**Deinococcus radiodurans R1 proteome during recovery from 10 kGy ionizing radiation, with sham controls**

Exponential-phase cultures of the highly radiation-resistant bacterium Deinococcus radiodurans R1 were given an acute 10 kGy dose from an electron-beam linear accelerator, then allowed to recover in fresh medium for 0 to 4 hours. Unirradiated sham cultures were sampled at the same recovery times. In this organism, DNA damage switches on the Radiation and Desiccation Response (RDR) regulon, which includes DdrB, PprA, RecA and DNA gyrase subunit B. Proteins were quantified by label-free shotgun proteomics using spectral counts.

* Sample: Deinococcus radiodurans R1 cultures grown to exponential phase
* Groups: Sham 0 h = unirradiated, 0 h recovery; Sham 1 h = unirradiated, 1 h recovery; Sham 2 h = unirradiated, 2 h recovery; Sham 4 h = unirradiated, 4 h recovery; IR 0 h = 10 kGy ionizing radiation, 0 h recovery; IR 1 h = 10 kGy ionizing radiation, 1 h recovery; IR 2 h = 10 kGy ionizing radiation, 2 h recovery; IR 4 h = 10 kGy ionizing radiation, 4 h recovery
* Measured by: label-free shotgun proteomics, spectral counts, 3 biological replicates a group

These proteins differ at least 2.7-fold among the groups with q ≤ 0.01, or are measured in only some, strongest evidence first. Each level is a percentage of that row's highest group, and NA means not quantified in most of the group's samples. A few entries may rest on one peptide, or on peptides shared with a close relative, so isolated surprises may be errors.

| Gene name | Accession | Protein | Sham 0 h | Sham 1 h | Sham 2 h | Sham 4 h | IR 0 h | IR 1 h | IR 2 h | IR 4 h |
| --- | --- | --- | --- | --- | --- | --- | --- | --- | --- | --- |
| ssb | Q9RY51 | Single-stranded DNA-binding protein | 10 | 13 | 11 | 13 | 16 | 53 | 90 | 100 |
| ddrB | Q9RY80 | Single-stranded DNA-binding protein DdrB | 6 | 13 | 5 | 9 | 13 | 66 | 70 | 100 |
| DR_B0067 | Q9RZQ3 | Extracellular nuclease, putative | 100 | 68 | 91 | 94 | 16 | 11 | 8 | 13 |
| pprA | O32504 | DNA repair protein PprA | 7 | 10 | NA | 5 | 14 | 62 | 75 | 100 |
| DR_0139 | Q9RY13 | GTPase HflX (GTP-binding protein HflX) | 30 | 18 | 14 | 21 | 28 | 93 | 81 | 100 |
| groEL | Q9RWQ9 | Chaperonin GroEL | 15 | 12 | 9 | 12 | 23 | 19 | 100 | 51 |
| murA | Q9RVA6 | UDP-N-acetylglucosamine 1-carboxyvinyltransferase | 47 | 97 | 91 | 100 | 30 | 24 | 14 | 16 |
| DR_0361 | Q9RXF2 | Competence protein ComEC/Rec2-related protein | 23 | 12 | 14 | 14 | NA | 9 | 31 | 100 |
| recA | P42443 | Protein RecA | 28 | 31 | 27 | 22 | 25 | 47 | 82 | 100 |
| DR_0906 | Q9RVW5 | DNA topoisomerase (ATP-hydrolyzing) (EC 5.99.1.3) | 34 | 32 | 31 | 37 | 49 | 85 | 86 | 100 |
| uvrA | Q46577 | UvrABC system protein A | 21 | 30 | 30 | 31 | 31 | 62 | 82 | 100 |
| DR_2275 | Q9RS52 | UvrABC system protein B (Protein UvrB) (Excinuclease ABC subunit B) | 28 | 33 | 20 | 28 | 27 | 50 | 68 | 100 |
| cinA | O32508 | CinA-like protein | 31 | 26 | 28 | 28 | 35 | 53 | 82 | 100 |
| deoC | Q9RV25 | Deoxyribose-phosphate aldolase | 100 | 20 | 89 | 63 | 48 | 8 | 44 | 58 |
| DR_0685 | Q9RWI3 | DUF11 domain-containing protein | 18 | NA | 9 | 18 | 22 | NA | 12 | 100 |
| rplP | Q9RXJ5 | Large ribosomal subunit protein uL16 | 28 | 18 | 22 | 32 | 60 | 100 | 60 | 79 |
| DR_2225 | Q9RSA2 | Tellurium resistance protein TerD | 100 | 47 | 96 | 70 | 53 | 17 | 61 | 80 |
| tpiA | Q9RUP5 | Triosephosphate isomerase | 100 | 44 | 85 | 72 | 68 | 12 | 48 | 68 |
| DR_2594 | Q9RRA0 | Magnesium protoporphyrin chelatase, putative | 19 | 49 | 21 | 18 | 45 | 40 | 46 | 100 |
| deoB | Q9RSI9 | Phosphopentomutase | 99 | 19 | 100 | 70 | 43 | 16 | 77 | 99 |
| DR_2339 | Q7DF71 | RNA 2',3'-cyclic phosphodiesterase (RNA 2',3'-CPDase) (EC 3.1.4.-) | NA | 23 | 27 | 16 | 17 | 43 | 67 | 100 |
| DR_0888 | Q9RVY3 | Uncharacterized protein DR_0888 | 39 | 51 | 13 | 30 | 78 | 70 | 82 | 100 |
| DR_1708 | Q9RTP9 | DUF11 domain-containing protein | 35 | 23 | 22 | 46 | 19 | 9 | 33 | 100 |
| DR_2221 | Q9RSA5 | Tellurium resistance protein TerD | 100 | 26 | 71 | 52 | 43 | 18 | 63 | 65 |
| DR_0848 | Q9RW21 | Lipoprotein, putative | 98 | 100 | 84 | 92 | 46 | 57 | 21 | 31 |
| DR_1797 | Q9RTG7 | Transcription termination/antitermination protein NusA | 20 | 25 | 24 | 37 | 48 | 57 | 89 | 100 |
| DR_1061 | Q9RVG8 | NADPH quinone oxidoreductase, putative | 25 | 85 | 63 | 87 | 99 | 100 | 79 | 88 |
| DR_0360 | Q9RXF3 | DUF3006 domain-containing protein | NA | 20 | NA | NA | 20 | 23 | 36 | 100 |
| infC | Q9RSN7 | Translation initiation factor IF-3 | 14 | 24 | 26 | 24 | 47 | 69 | 69 | 100 |
| DR_1359 | Q9RUM5 | Outer membrane protein | 21 | NA | NA | NA | NA | 55 | 60 | 100 |
| hisC | Q9RRM7 | Histidinol-phosphate aminotransferase | 67 | 89 | 100 | 89 | 21 | NA | 23 | NA |
| xpt | Q9RTY2 | Xanthine phosphoribosyltransferase | 32 | 59 | 29 | 95 | 76 | 100 | 88 | 90 |
| DR_0215 | Q9RXU1 | Aminotransferase, class V | NA | 47 | NA | 24 | 47 | 50 | 87 | 100 |
| sodA | Q9RUV2 | Superoxide dismutase [Mn] | 100 | 49 | 44 | 52 | 25 | NA | 25 | 42 |
| DR_0430 | Q9RX85 | RtcB protein | 73 | 67 | 37 | 24 | 80 | 100 | 82 | 70 |
| infA | Q9RSK1 | Translation initiation factor IF-1 | 29 | 27 | 55 | 55 | 90 | 46 | 100 | 93 |
| DR_1018 | Q9RVK9 | Uncharacterized protein | 59 | 56 | 42 | 22 | 100 | 74 | 41 | 63 |
| murI | Q9RU10 | Glutamate racemase | 42 | 100 | 70 | 80 | 43 | 56 | 40 | 28 |
| DR_0946 | Q9RVS6 | Peptidase M42 | 88 | 38 | 100 | 89 | 57 | 22 | 64 | 65 |
| DR_1987 | Q9RSY2 | Uncharacterized protein DR_1987 | NA | NA | NA | NA | 20 | 71 | 30 | 100 |
| ruvB | Q9X719 | Holliday junction branch migration complex subunit RuvB | 25 | 31 | 39 | NA | 23 | 59 | 100 | 89 |
| DR_1141 | Q9RV88 | Glycosyl hydrolase, family 13 | 28 | 44 | 82 | 100 | 33 | 49 | 30 | 55 |
| DR_A0276 | Q9RYN4 | Malate oxidoreductase | 54 | 56 | 32 | 60 | 68 | 100 | 80 | 80 |
| hutH | Q9RZ06 | Histidine ammonia-lyase | 82 | 66 | 99 | 100 | 71 | 24 | 72 | 64 |
| DR_1350 | Q9RUN4 | Aminotransferase, class V | 38 | 55 | 91 | 100 | 66 | 68 | 25 | 26 |
| aroC | Q9RW94 | Chorismate synthase | 100 | 50 | 72 | 22 | 51 | 70 | 86 | 62 |
| DR_0405 | Q9RXB0 | Alpha-dextran endo-1,6-alpha-glucosidase | 65 | 83 | 79 | 100 | 66 | 60 | 44 | 37 |
| DR_1893 | Q9RT72 | Peptidyl-prolyl cis-trans isomerase, cyclophilin-type | 100 | 30 | 98 | 26 | 24 | 30 | 95 | 88 |
| DR_B0014 | Q9RZU7 | Hemin ABC transporter, periplasmic hemin-binding protein, putative | 100 | 92 | 39 | NA | 72 | 71 | 36 | 33 |
| DR_0183 | Q9RXX2 | Glutamate synthase, large subunit | 72 | 94 | 82 | 98 | 100 | 91 | 58 | 35 |
| DR_0006 | Q9RYE3 | UPF0173 metal-dependent hydrolase DR_0006 | 94 | 23 | 39 | 47 | 73 | NA | 77 | 100 |
| allB | Q9RV76 | Allantoinase | 100 | NA | 69 | NA | 55 | 22 | 51 | 74 |
| DR_0844 | Q9RW25 | Spermatogenesis-associated protein 20-like TRX domain-containing protein | 98 | 84 | 75 | 100 | 72 | 85 | 61 | 31 |
| lgt | Q9RW62 | Phosphatidylglycerol--prolipoprotein diacylglyceryl transferase | 88 | 81 | 77 | 61 | 31 | 77 | 54 | 100 |
| DR_2202 | Q9RSC3 | UDP-glucose 4-epimerase | 100 | 34 | 67 | 95 | 55 | 39 | 76 | 81 |
| DR_1172 | Q9RV58 | Protein DR_1172 | 38 | 100 | 24 | 86 | 80 | 68 | 33 | 61 |
| DR_A0368 | Q9RYF0 | Glycosyltransferase | 49 | 46 | 57 | 56 | 34 | 33 | 49 | 100 |
| rpsE | Q9RSL1 | Small ribosomal subunit protein uS5 | 41 | 51 | 37 | 44 | 70 | 71 | 86 | 100 |
| DR_1388 | Q9RUJ8 | Organic solvent tolerance-like N-terminal domain-containing protein | 66 | 27 | 25 | 27 | 54 | 31 | 74 | 100 |
| DR_1439 | Q9RUE7 | Haem-binding domain-containing protein | 56 | 30 | 49 | 55 | 31 | 91 | 100 | 100 |
| DR_1522 | Q9RU71 | Pyrroline-5-carboxylate reductase (P5C reductase) (P5CR) (EC 1.5.1.2) (PCA reductase) | 68 | 45 | 32 | 30 | 59 | 69 | 100 | 84 |
| DR_0023 | Q9RYC7 | N5-carboxyaminoimidazole ribonucleotide mutase (N5-CAIR mutase) (EC 5.4.99.18) (5-(carboxyamino)imidazole ribonucleotide mutase) | 92 | 59 | 81 | 100 | 81 | 53 | 61 | 27 |
| DR_2493 | Q9RRJ7 | Carboxypeptidase G2 | 100 | 31 | 46 | 73 | 98 | 39 | 67 | 79 |
| sucC | Q9RUY3 | Succinate--CoA ligase [ADP-forming] subunit beta | 35 | 26 | 53 | 50 | 43 | 61 | 89 | 100 |
| DR_1822 | Q9RTE3 | Protein translocase subunit SecD (Protein-export membrane protein SecF) | 67 | 79 | 100 | 86 | 65 | 47 | 61 | 36 |
| DR_A0042 | Q9RZB2 | Glucose-1-phosphate thymidylyltransferase (EC 2.7.7.24) | 31 | 34 | 39 | 76 | 70 | 100 | 77 | 64 |
| DR_0001 | Q9RYE8 | DNA polymerase III subunit beta (EC 2.7.7.7) | 38 | 28 | NA | 27 | 31 | 53 | 100 | 92 |
| rpsK | Q9RSJ8 | Small ribosomal subunit protein uS11 | 61 | 44 | 34 | 43 | 85 | 100 | 78 | 69 |
| hisD | Q9RSI4 | Histidinol dehydrogenase | 53 | 100 | 34 | 38 | 45 | 84 | 83 | 46 |
| ssdA | O32507 | Succinate-semialdehyde dehydrogenase [NADP(+)] | 37 | 82 | 54 | 86 | 86 | 96 | 65 | 100 |
| DR_1907 | Q9RT58 | Fumarate reductase-related protein | 42 | 46 | 64 | 33 | 65 | 62 | 69 | 100 |
| DR_0691 | Q9RWH7 | Lipoprotein | 42 | 31 | 78 | 49 | NA | 33 | 100 | 74 |
| DR_2166 | Q9RSF8 | Purine-nucleoside phosphorylase (EC 2.4.2.1) | 86 | 72 | 93 | 100 | 83 | 33 | 71 | 71 |
| DR_1868 | Q9RT97 | Penicillin-binding protein 2 | 100 | 69 | 99 | 78 | NA | 65 | 35 | 37 |
| lysK | Q9RUH3 | [LysW]-lysine hydrolase | 100 | 82 | 66 | 71 | 35 | NA | 64 | 40 |
| DR_1384 | Q9RUK2 | Transcriptional regulator, TetR family | 45 | 77 | 100 | 61 | 34 | 39 | NA | NA |
| DR_0335 | Q9RXH8 | ATP-dependent RNA helicase, putative | 81 | 88 | 34 | 39 | 100 | 100 | 80 | 78 |
| DR_A0367 | Q9RYF1 | UDP-galactopyranose mutase | 44 | 77 | 34 | 42 | 61 | 59 | 74 | 100 |
| DR_0823 | Q9RW46 | ROK family protein | 75 | 100 | 69 | 91 | 37 | 69 | 42 | 38 |
| DR_1370 | Q9RUL4 | Outer membrane lipoprotein-sorting protein | 61 | 51 | 52 | 35 | 57 | 49 | 68 | 100 |
| DR_0358 | Q9RXF5 | Aminomethyltransferase folate-binding domain-containing protein | 84 | 83 | 77 | 74 | 81 | 37 | 76 | 100 |

Single-stranded DNA-binding proteins (Ssb and DdrB), PprA, RecA, UvrA, UvrB and the gyrase subunit DR_0906 stay low in the sham cultures. After irradiation they climb steadily and peak at 4 h of recovery, the expected pattern for the DNA-repair program induced through the RDR regulon. The putative extracellular nuclease DR_B0067 runs the other way and falls sharply in all irradiated samples.